Title: Plasma sphingolipids in Ldlr-/- mice fed cis- or trans-fat high-fat diets with or without myriocin

LDL-receptor-deficient mice, a standard atherosclerosis model, were fed 60% high-fat diets for 16 weeks. The fat came either from lard and olive oil (cis-unsaturated) or from partially hydrogenated vegetable oil (rich in trans fats). Each diet was also given with added myriocin, which inhibits serine palmitoyltransferase, the first and rate-limiting enzyme of sphingolipid synthesis. Before blood collection the mice received heavy water (D2O) to label newly made lipids, and ceramides, dihydroceramides and sphingomyelins were measured in plasma.

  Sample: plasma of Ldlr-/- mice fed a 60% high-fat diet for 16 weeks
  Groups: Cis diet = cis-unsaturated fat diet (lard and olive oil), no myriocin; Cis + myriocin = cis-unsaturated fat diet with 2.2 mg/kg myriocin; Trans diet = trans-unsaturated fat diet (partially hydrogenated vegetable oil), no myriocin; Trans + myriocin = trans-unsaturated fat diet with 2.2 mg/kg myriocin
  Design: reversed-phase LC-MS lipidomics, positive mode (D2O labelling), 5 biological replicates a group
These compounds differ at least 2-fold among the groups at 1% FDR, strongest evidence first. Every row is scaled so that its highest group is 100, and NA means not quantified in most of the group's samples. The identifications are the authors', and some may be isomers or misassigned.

  Cer 18:0;O2/23:0	Cis diet = 78, Cis + myriocin = 6, Trans diet = 100, Trans + myriocin = 16
  SM 38:3;O2	Cis diet = 18, Cis + myriocin = 10, Trans diet = 100, Trans + myriocin = 91
  Cer 18:0;O2/24:0	Cis diet = 76, Cis + myriocin = 7, Trans diet = 100, Trans + myriocin = 15
  Cer 18:1;O2/23:0	Cis diet = 61, Cis + myriocin = 10, Trans diet = 100, Trans + myriocin = 15
  Cer 18:0;O2/22:0	Cis diet = 61, Cis + myriocin = 9, Trans diet = 100, Trans + myriocin = 16
  SM 36:3;O2	Cis diet = 20, Cis + myriocin = 11, Trans diet = 100, Trans + myriocin = 77
  SM 34:3;O2	Cis diet = 13, Cis + myriocin = 10, Trans diet = 100, Trans + myriocin = 87
  Cer 18:1;O2/24:0	Cis diet = 65, Cis + myriocin = 13, Trans diet = 100, Trans + myriocin = 17
  Cer 18:1;O2/24:1	Cis diet = 78, Cis + myriocin = 17, Trans diet = 100, Trans + myriocin = 14
  Cer 18:0;O2/24:1	Cis diet = 92, Cis + myriocin = 14, Trans diet = 100, Trans + myriocin = 12
  SM 36:2;O2	Cis diet = 35, Cis + myriocin = 24, Trans diet = 100, Trans + myriocin = 72
  Cer 18:1;O2/22:0	Cis diet = 70, Cis + myriocin = 20, Trans diet = 100, Trans + myriocin = 17
  SM 42:2;O2	Cis diet = 100, Cis + myriocin = 46, Trans diet = 82, Trans + myriocin = 32
  SM 42:1;O2	Cis diet = 81, Cis + myriocin = 33, Trans diet = 100, Trans + myriocin = 35
  SM 38:2;O2	Cis diet = 43, Cis + myriocin = 33, Trans diet = 100, Trans + myriocin = 64
  SM 36:1;O2	Cis diet = 100, Cis + myriocin = 62, Trans diet = 58, Trans + myriocin = 37
  SM 38:1;O2	Cis diet = 100, Cis + myriocin = 53, Trans diet = 83, Trans + myriocin = 37
  SM 40:3;O2	Cis diet = 51, Cis + myriocin = 42, Trans diet = 100, Trans + myriocin = 100
  SM 40:2;O2	Cis diet = 61, Cis + myriocin = 37, Trans diet = 100, Trans + myriocin = 54
  SM 34:0;O2	Cis diet = 100, Cis + myriocin = 43, Trans diet = 79, Trans + myriocin = 42
  SM 40:1;O2	Cis diet = 87, Cis + myriocin = 59, Trans diet = 100, Trans + myriocin = 38

Ceramides and dihydroceramides (the 18:0;O2 species) are highest on the trans-fat diet and fall to roughly a tenth to a fifth of that level in both myriocin groups, as expected from blocking de novo sphingolipid synthesis. Several polyunsaturated sphingomyelins (SM 34:3, 36:3 and 38:3) also peak on the trans-fat diet but stay high when myriocin is added to it, so sphingomyelin responds to myriocin less than ceramide does. Both sexes were used, and plasma sphingolipids largely reflect lipoprotein secretion by the liver.